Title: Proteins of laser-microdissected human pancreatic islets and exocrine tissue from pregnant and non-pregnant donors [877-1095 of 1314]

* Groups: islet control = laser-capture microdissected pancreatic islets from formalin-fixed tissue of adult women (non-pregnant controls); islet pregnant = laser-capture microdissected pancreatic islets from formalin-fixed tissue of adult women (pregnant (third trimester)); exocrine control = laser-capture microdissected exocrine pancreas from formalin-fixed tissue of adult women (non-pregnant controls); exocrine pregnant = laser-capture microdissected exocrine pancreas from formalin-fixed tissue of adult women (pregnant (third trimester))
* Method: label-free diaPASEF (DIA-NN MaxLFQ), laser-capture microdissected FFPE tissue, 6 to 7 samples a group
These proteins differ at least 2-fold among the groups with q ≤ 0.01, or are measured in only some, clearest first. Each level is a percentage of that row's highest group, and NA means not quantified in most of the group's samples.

FAHD2A: islet control = 38, islet pregnant = 40, exocrine control = 76, exocrine pregnant = 100; GFOD2: islet control = 96, islet pregnant = 100, exocrine control = 41, exocrine pregnant = 50; PPIP5K1: islet control = 89, islet pregnant = 100, exocrine control = 45, exocrine pregnant = 44; HSDL1: islet control = 98, islet pregnant = 100, exocrine control = 41, exocrine pregnant = 44; TMPO: islet control = 50, islet pregnant = 47, exocrine control = 100, exocrine pregnant = 96; ANXA6: islet control = 93, islet pregnant = 100, exocrine control = 56, exocrine pregnant = 49; TJP1: islet control = 53, islet pregnant = 44, exocrine control = 100, exocrine pregnant = 91; TMEM147: islet control = 55, islet pregnant = 38, exocrine control = 100, exocrine pregnant = 90; SELENOS: islet control = 43, islet pregnant = 40, exocrine control = 93, exocrine pregnant = 100; PPP3CB: islet control = 100, islet pregnant = 85, exocrine control = 46, exocrine pregnant = 48; TRIM3: islet control = 90, islet pregnant = 100, exocrine control = 46, exocrine pregnant = 50; HSPA5: islet control = 48, islet pregnant = 40, exocrine control = 100, exocrine pregnant = 92; FBXO2: islet control = 47, islet pregnant = 36, exocrine control = 97, exocrine pregnant = 100; CARS1: islet control = 43, islet pregnant = 42, exocrine control = 100, exocrine pregnant = 87; RPL3L: islet control = 31, islet pregnant = NA, exocrine control = 73, exocrine pregnant = 100; LENG9: islet control = 50, islet pregnant = 37, exocrine control = 100, exocrine pregnant = 77; ASAP1: islet control = 94, islet pregnant = 100, exocrine control = 46, exocrine pregnant = 48; QSOX1: islet control = 81, islet pregnant = 100, exocrine control = 39, exocrine pregnant = 36; TUSC3: islet control = 100, islet pregnant = 94, exocrine control = 50, exocrine pregnant = 47; WNK2: islet control = 43, islet pregnant = 44, exocrine control = 91, exocrine pregnant = 100; TSR1: islet control = 57, islet pregnant = 48, exocrine control = 100, exocrine pregnant = 93; RAB2A: islet control = 81, islet pregnant = 100, exocrine control = 49, exocrine pregnant = 57; NUDT16L1: islet control = 76, islet pregnant = 100, exocrine control = 43, exocrine pregnant = 50; PLCD1: islet control = 51, islet pregnant = 47, exocrine control = 100, exocrine pregnant = 79; MYH9: islet control = 58, islet pregnant = 47, exocrine control = 100, exocrine pregnant = 89; FAP: islet control = 87, islet pregnant = 100, exocrine control = 23, exocrine pregnant = NA; PDLIM3: islet control = 36, islet pregnant = 28, exocrine control = 100, exocrine pregnant = 59; SAMHD1: islet control = 39, islet pregnant = 37, exocrine control = 100, exocrine pregnant = 91; TJP3: islet control = 40, islet pregnant = 39, exocrine control = 100, exocrine pregnant = 88; FOXP4: islet control = 100, islet pregnant = 89, exocrine control = 48, exocrine pregnant = 47.
MTUS1: islet control = 35, islet pregnant = 35, exocrine control = 95, exocrine pregnant = 100; TOM1: islet control = 84, islet pregnant = 100, exocrine control = 50, exocrine pregnant = 50; PALM2AKAP2: islet control = 99, islet pregnant = 100, exocrine control = 47, exocrine pregnant = 48; SHROOM1: islet control = 100, islet pregnant = 80, exocrine control = 40, exocrine pregnant = 42; ATP2C1: islet control = 97, islet pregnant = 100, exocrine control = 52, exocrine pregnant = 47; PTPRJ: islet control = 100, islet pregnant = 86, exocrine control = 42, exocrine pregnant = 38; GNPDA2: islet control = 99, islet pregnant = 100, exocrine control = 48, exocrine pregnant = 49; SELENBP1: islet control = 47, islet pregnant = 53, exocrine control = 100, exocrine pregnant = 89; AS3MT: islet control = 33, islet pregnant = 42, exocrine control = 90, exocrine pregnant = 100; ADH1C: islet control = 31, islet pregnant = 28, exocrine control = 77, exocrine pregnant = 100; GPR108: islet control = 50, islet pregnant = 47, exocrine control = 88, exocrine pregnant = 100; MAP1LC3B2/MAP1LC3B: islet control = 100, islet pregnant = 83, exocrine control = 37, exocrine pregnant = 34; PTX3: islet control = 52, islet pregnant = 26, exocrine control = 100, exocrine pregnant = 94; RFX3: islet control = 91, islet pregnant = 100, exocrine control = 48, exocrine pregnant = 55; RPL23: islet control = 40, islet pregnant = 40, exocrine control = 95, exocrine pregnant = 100; ITGA5: islet control = 62, islet pregnant = 46, exocrine control = 94, exocrine pregnant = 100; PVR: islet control = 94, islet pregnant = 100, exocrine control = 52, exocrine pregnant = 42; COQ8B: islet control = 94, islet pregnant = 100, exocrine control = 43, exocrine pregnant = 49; NOMO1: islet control = 44, islet pregnant = 40, exocrine control = 100, exocrine pregnant = 95; MCFD2: islet control = 46, islet pregnant = 39, exocrine control = 100, exocrine pregnant = 89; PLEKHA6: islet control = 100, islet pregnant = 89, exocrine control = 49, exocrine pregnant = 60; CKAP4: islet control = 48, islet pregnant = 48, exocrine control = 92, exocrine pregnant = 100; PDXP: islet control = 97, islet pregnant = 100, exocrine control = 51, exocrine pregnant = 48; NCALD: islet control = 77, islet pregnant = 100, exocrine control = 41, exocrine pregnant = 41; DCDC2: islet control = 50, islet pregnant = 39, exocrine control = 95, exocrine pregnant = 100; DMRT2: islet control = 63, islet pregnant = 100, exocrine control = 27, exocrine pregnant = 38; KRIT1: islet control = 89, islet pregnant = 100, exocrine control = 47, exocrine pregnant = 48; AMT: islet control = 48, islet pregnant = 41, exocrine control = 100, exocrine pregnant = 83; HMGB3: islet control = 68, islet pregnant = 100, exocrine control = 42, exocrine pregnant = 42; ATP2B3: islet control = 89, islet pregnant = 100, exocrine control = 38, exocrine pregnant = 42.
MAGED4: islet control = 100, islet pregnant = 97, exocrine control = 36, exocrine pregnant = 46; SYNGR2: islet control = 52, islet pregnant = 49, exocrine control = 94, exocrine pregnant = 100; IGFBP2: islet control = 35, islet pregnant = 100, exocrine control = 28, exocrine pregnant = 40; PTBP3: islet control = 91, islet pregnant = 100, exocrine control = 48, exocrine pregnant = 53; ARPIN: islet control = 45, islet pregnant = 46, exocrine control = 100, exocrine pregnant = 98; PCCA: islet control = 52, islet pregnant = 48, exocrine control = 87, exocrine pregnant = 100; PPP1R1B: islet control = 38, islet pregnant = 35, exocrine control = 100, exocrine pregnant = 96; NT5C3A: islet control = 81, islet pregnant = 100, exocrine control = 58, exocrine pregnant = 45; AGPAT2: islet control = 52, islet pregnant = 46, exocrine control = 87, exocrine pregnant = 100; CDKN2C: islet control = 54, islet pregnant = 49, exocrine control = 100, exocrine pregnant = 92; PPIB: islet control = 44, islet pregnant = 41, exocrine control = 100, exocrine pregnant = 98; KDELR1: islet control = 91, islet pregnant = 100, exocrine control = 47, exocrine pregnant = 43; EEIG1: islet control = 100, islet pregnant = 94, exocrine control = 46, exocrine pregnant = NA; HS6ST1: islet control = 97, islet pregnant = 100, exocrine control = 47, exocrine pregnant = 62; RBPMS: islet control = 52, islet pregnant = 44, exocrine control = 100, exocrine pregnant = 84; PLCB1: islet control = 46, islet pregnant = 43, exocrine control = 96, exocrine pregnant = 100; STBD1: islet control = 100, islet pregnant = 77, exocrine control = 39, exocrine pregnant = 40; DIABLO: islet control = 96, islet pregnant = 100, exocrine control = 49, exocrine pregnant = 54; DST: islet control = 100, islet pregnant = 94, exocrine control = 49, exocrine pregnant = 53; PPP1R13L: islet control = 53, islet pregnant = 46, exocrine control = 100, exocrine pregnant = 92; CTNNAL1: islet control = 68, islet pregnant = 32, exocrine control = 78, exocrine pregnant = 100; ARHGAP44: islet control = 85, islet pregnant = 100, exocrine control = 35, exocrine pregnant = NA; SDCBP: islet control = 55, islet pregnant = 45, exocrine control = 100, exocrine pregnant = 78; PRKCE: islet control = 92, islet pregnant = 100, exocrine control = 43, exocrine pregnant = 37; IREB2: islet control = 34, islet pregnant = 33, exocrine control = 100, exocrine pregnant = 85; IDH1: islet control = 56, islet pregnant = 49, exocrine control = 100, exocrine pregnant = 100; DNAJC1: islet control = 52, islet pregnant = 46, exocrine control = 97, exocrine pregnant = 100; UBA7: islet control = 42, islet pregnant = 44, exocrine control = 83, exocrine pregnant = 100; SLC37A4: islet control = 85, islet pregnant = 100, exocrine control = 50, exocrine pregnant = 47; CGNL1: islet control = 41, islet pregnant = 35, exocrine control = 94, exocrine pregnant = 100.
FTL: islet control = 100, islet pregnant = 100, exocrine control = 33, exocrine pregnant = 38; MPI: islet control = 43, islet pregnant = 50, exocrine control = 84, exocrine pregnant = 100; UCK1: islet control = 78, islet pregnant = 100, exocrine control = 49, exocrine pregnant = 55; ABCE1: islet control = 52, islet pregnant = 49, exocrine control = 99, exocrine pregnant = 100; SNX17: islet control = 85, islet pregnant = 100, exocrine control = 51, exocrine pregnant = 49; ZNF185: islet control = 34, islet pregnant = 100, exocrine control = 35, exocrine pregnant = 28; SLC29A1: islet control = 87, islet pregnant = 100, exocrine control = 43, exocrine pregnant = 51; LPCAT3: islet control = 51, islet pregnant = 45, exocrine control = 78, exocrine pregnant = 100; PLIN3: islet control = 46, islet pregnant = 45, exocrine control = 100, exocrine pregnant = 89; POF1B: islet control = 30, islet pregnant = 28, exocrine control = 100, exocrine pregnant = 79; NOMO2: islet control = 45, islet pregnant = 33, exocrine control = 100, exocrine pregnant = 88; FAM83H: islet control = 59, islet pregnant = 46, exocrine control = 100, exocrine pregnant = 100; RPL36A: islet control = 47, islet pregnant = 41, exocrine control = 81, exocrine pregnant = 100; POMGNT1: islet control = 89, islet pregnant = 100, exocrine control = 49, exocrine pregnant = 60; CAMK2G: islet control = 85, islet pregnant = 100, exocrine control = 45, exocrine pregnant = 49; PALM3: islet control = 40, islet pregnant = 34, exocrine control = 98, exocrine pregnant = 100; ENDOD1: islet control = 96, islet pregnant = 100, exocrine control = 57, exocrine pregnant = 50; TMED3: islet control = 39, islet pregnant = 41, exocrine control = 100, exocrine pregnant = 81; AKR1C2: islet control = 29, islet pregnant = 28, exocrine control = 100, exocrine pregnant = 74; CHRM3: islet control = 38, islet pregnant = NA, exocrine control = 100, exocrine pregnant = 89; GMPPA: islet control = 48, islet pregnant = 46, exocrine control = 96, exocrine pregnant = 100; SLC25A15: islet control = 49, islet pregnant = 40, exocrine control = 100, exocrine pregnant = 99; EIF1AY/EIF1AX: islet control = 52, islet pregnant = 47, exocrine control = 100, exocrine pregnant = 91; MBTPS1: islet control = 75, islet pregnant = 100, exocrine control = 29, exocrine pregnant = NA; EEF1B2: islet control = 47, islet pregnant = 44, exocrine control = 100, exocrine pregnant = 99; RREB1: islet control = 52, islet pregnant = 47, exocrine control = 80, exocrine pregnant = 100; DLG3: islet control = 53, islet pregnant = 49, exocrine control = 100, exocrine pregnant = 95; SPG21: islet control = 93, islet pregnant = 100, exocrine control = 62, exocrine pregnant = 49; UACA: islet control = 63, islet pregnant = 49, exocrine control = 100, exocrine pregnant = 92; RNF181: islet control = 41, islet pregnant = 44, exocrine control = 93, exocrine pregnant = 100.
APRT: islet control = 46, islet pregnant = 43, exocrine control = 100, exocrine pregnant = 96; BLTP3A: islet control = 39, islet pregnant = 32, exocrine control = 82, exocrine pregnant = 100; KRT19: islet control = 37, islet pregnant = 32, exocrine control = 100, exocrine pregnant = 82; CD163: islet control = 29, islet pregnant = 33, exocrine control = 92, exocrine pregnant = 100; PDE3B: islet control = 95, islet pregnant = 100, exocrine control = 40, exocrine pregnant = 40; PDF: islet control = 64, islet pregnant = 43, exocrine control = 99, exocrine pregnant = 100; MACROH2A2: islet control = 100, islet pregnant = 100, exocrine control = 48, exocrine pregnant = 55; FGB: islet control = 25, islet pregnant = 32, exocrine control = 100, exocrine pregnant = 86; CTU1: islet control = 45, islet pregnant = 59, exocrine control = 93, exocrine pregnant = 100; GOLGA8O/GOLGA8N/GOLGA8Q: islet control = 33, islet pregnant = NA, exocrine control = 100, exocrine pregnant = 84; SPTB: islet control = 100, islet pregnant = 100, exocrine control = 47, exocrine pregnant = 36; RIOK3: islet control = 61, islet pregnant = 42, exocrine control = 100, exocrine pregnant = 98; CASP8: islet control = 52, islet pregnant = 39, exocrine control = 85, exocrine pregnant = 100; RPS6KB1: islet control = 54, islet pregnant = 48, exocrine control = 90, exocrine pregnant = 100; DPYD: islet control = 37, islet pregnant = 44, exocrine control = 100, exocrine pregnant = 80; PREPL: islet control = 100, islet pregnant = 87, exocrine control = 43, exocrine pregnant = 43; KBTBD6: islet control = 94, islet pregnant = 100, exocrine control = 43, exocrine pregnant = 39; CYB5R4: islet control = 100, islet pregnant = 82, exocrine control = 32, exocrine pregnant = 41; EPPK1: islet control = 45, islet pregnant = 33, exocrine control = 90, exocrine pregnant = 100; DNAJB9: islet control = 82, islet pregnant = 100, exocrine control = 44, exocrine pregnant = 45; AFAP1L2: islet control = 36, islet pregnant = 30, exocrine control = 100, exocrine pregnant = 74; RPL37: islet control = 38, islet pregnant = 38, exocrine control = 65, exocrine pregnant = 100; TMBIM6: islet control = 56, islet pregnant = 48, exocrine control = 100, exocrine pregnant = 96; CREG1: islet control = 46, islet pregnant = 35, exocrine control = 86, exocrine pregnant = 100; AQP1: islet control = 37, islet pregnant = NA, exocrine control = 100, exocrine pregnant = 98; DENND11: islet control = 89, islet pregnant = 100, exocrine control = 45, exocrine pregnant = 48; DYNC2H1: islet control = 91, islet pregnant = 100, exocrine control = 48, exocrine pregnant = 52; SLC2A1: islet control = 80, islet pregnant = 100, exocrine control = 35, exocrine pregnant = 36; TMEM65: islet control = 100, islet pregnant = 90, exocrine control = 49, exocrine pregnant = 57; FMO5: islet control = 39, islet pregnant = 25, exocrine control = 97, exocrine pregnant = 100.
PTER: islet control = 44, islet pregnant = 51, exocrine control = 90, exocrine pregnant = 100; PITPNC1: islet control = 100, islet pregnant = 90, exocrine control = 56, exocrine pregnant = 45; TACC2: islet control = 76, islet pregnant = 100, exocrine control = 43, exocrine pregnant = 44; RPL29: islet control = 44, islet pregnant = 42, exocrine control = 82, exocrine pregnant = 100; AHNAK: islet control = 52, islet pregnant = 50, exocrine control = 100, exocrine pregnant = 88; C1QC: islet control = 35, islet pregnant = 42, exocrine control = 100, exocrine pregnant = 94; TMC4: islet control = 57, islet pregnant = 48, exocrine control = 87, exocrine pregnant = 100; SPART: islet control = 84, islet pregnant = 100, exocrine control = 61, exocrine pregnant = 50; DDC: islet control = 100, islet pregnant = 90, exocrine control = 39, exocrine pregnant = 46; GALNT1: islet control = 55, islet pregnant = 49, exocrine control = 100, exocrine pregnant = 97; RXRG: islet control = 100, islet pregnant = 71, exocrine control = 37, exocrine pregnant = 44; TMBIM1: islet control = 50, islet pregnant = 47, exocrine control = 100, exocrine pregnant = 82; MCCC1: islet control = 50, islet pregnant = 42, exocrine control = 100, exocrine pregnant = 83; MAOB: islet control = 94, islet pregnant = 100, exocrine control = 49, exocrine pregnant = 44; CHD6: islet control = 100, islet pregnant = 94, exocrine control = 49, exocrine pregnant = 60; RUNDC3A: islet control = 97, islet pregnant = 100, exocrine control = 18, exocrine pregnant = NA; ACOT8: islet control = 33, islet pregnant = 29, exocrine control = 78, exocrine pregnant = 100; C1orf198: islet control = 53, islet pregnant = 49, exocrine control = 98, exocrine pregnant = 100; DBT: islet control = 52, islet pregnant = 47, exocrine control = 100, exocrine pregnant = 96; SLC25A4: islet control = 100, islet pregnant = 74, exocrine control = 47, exocrine pregnant = 50; TGFBI: islet control = 56, islet pregnant = 42, exocrine control = 100, exocrine pregnant = 87; UNC119: islet control = 83, islet pregnant = 100, exocrine control = 47, exocrine pregnant = 55; IBA57: islet control = 51, islet pregnant = 48, exocrine control = 89, exocrine pregnant = 100; RPS21: islet control = 36, islet pregnant = 42, exocrine control = 97, exocrine pregnant = 100; EXOC3L2: islet control = 100, islet pregnant = 76, exocrine control = 41, exocrine pregnant = 42; ARHGAP18: islet control = 54, islet pregnant = 46, exocrine control = 89, exocrine pregnant = 100; TPD52: islet control = 100, islet pregnant = 98, exocrine control = 52, exocrine pregnant = 47; SLC43A2: islet control = 100, islet pregnant = 94, exocrine control = 31, exocrine pregnant = NA; HSD17B11: islet control = 49, islet pregnant = 56, exocrine control = 96, exocrine pregnant = 100; BCAP31: islet control = 55, islet pregnant = 48, exocrine control = 94, exocrine pregnant = 100.
FXYD2: islet control = 86, islet pregnant = 100, exocrine control = 52, exocrine pregnant = 42; TEP1: islet control = 50, islet pregnant = 37, exocrine control = 93, exocrine pregnant = 100; CIB1: islet control = 57, islet pregnant = 45, exocrine control = 94, exocrine pregnant = 100; MYH1: islet control = NA, islet pregnant = 30, exocrine control = 100, exocrine pregnant = 80; ALAD: islet control = 50, islet pregnant = 48, exocrine control = 100, exocrine pregnant = 95; COPZ2: islet control = 46, islet pregnant = 44, exocrine control = 97, exocrine pregnant = 100; CMSS1: islet control = 56, islet pregnant = 49, exocrine control = 100, exocrine pregnant = 93; PBXIP1: islet control = 73, islet pregnant = 100, exocrine control = 41, exocrine pregnant = 45; RCC1: islet control = 48, islet pregnant = 50, exocrine control = 100, exocrine pregnant = 100; LONRF2: islet control = 95, islet pregnant = 100, exocrine control = 42, exocrine pregnant = NA; PLBD1: islet control = 31, islet pregnant = 29, exocrine control = 100, exocrine pregnant = 84; DPP7: islet control = 87, islet pregnant = 100, exocrine control = 53, exocrine pregnant = 42; GSDMD: islet control = 56, islet pregnant = 41, exocrine control = 100, exocrine pregnant = 70; SSH3: islet control = 49, islet pregnant = 52, exocrine control = 100, exocrine pregnant = 98; NCDN: islet control = 99, islet pregnant = 100, exocrine control = 50, exocrine pregnant = 52; SERBP1: islet control = 56, islet pregnant = 50, exocrine control = 100, exocrine pregnant = 94; GRK3: islet control = 100, islet pregnant = 94, exocrine control = 46, exocrine pregnant = 65; MOGS: islet control = 51, islet pregnant = 49, exocrine control = 92, exocrine pregnant = 100; VLDLR: islet control = 100, islet pregnant = 85, exocrine control = 48, exocrine pregnant = 53; SERINC1: islet control = 95, islet pregnant = 100, exocrine control = 50, exocrine pregnant = 44; MYH10: islet control = 90, islet pregnant = 100, exocrine control = 56, exocrine pregnant = 46; ADA: islet control = 43, islet pregnant = NA, exocrine control = 100, exocrine pregnant = 91; SAT2: islet control = 52, islet pregnant = 46, exocrine control = 89, exocrine pregnant = 100; SRP72: islet control = 53, islet pregnant = 49, exocrine control = 100, exocrine pregnant = 98; MLKL: islet control = 47, islet pregnant = 53, exocrine control = 100, exocrine pregnant = 89; LAMA1: islet control = 48, islet pregnant = 38, exocrine control = 89, exocrine pregnant = 100; AVEN: islet control = 46, islet pregnant = 48, exocrine control = 84, exocrine pregnant = 100; SERPING1: islet control = 35, islet pregnant = 49, exocrine control = 98, exocrine pregnant = 100; CYP4F11: islet control = 35, islet pregnant = 71, exocrine control = 91, exocrine pregnant = 100; PDZD11: islet control = 48, islet pregnant = 49, exocrine control = 87, exocrine pregnant = 100.
CHST7: islet control = 36, islet pregnant = 100, exocrine control = NA, exocrine pregnant = NA; SNX29: islet control = 100, islet pregnant = 94, exocrine control = 50, exocrine pregnant = 49; SEPHS2: islet control = 49, islet pregnant = 49, exocrine control = 100, exocrine pregnant = 89; ABCC3: islet control = 53, islet pregnant = 42, exocrine control = 100, exocrine pregnant = 99; SSR2: islet control = 35, islet pregnant = 34, exocrine control = 78, exocrine pregnant = 100; CALCA: islet control = 31, islet pregnant = 100, exocrine control = NA, exocrine pregnant = NA; TMEM205: islet control = 44, islet pregnant = 46, exocrine control = 93, exocrine pregnant = 100; MOB1B/MOB1A: islet control = 100, islet pregnant = 90, exocrine control = 45, exocrine pregnant = 52; CFC1: islet control = 49, islet pregnant = 100, exocrine control = NA, exocrine pregnant = NA.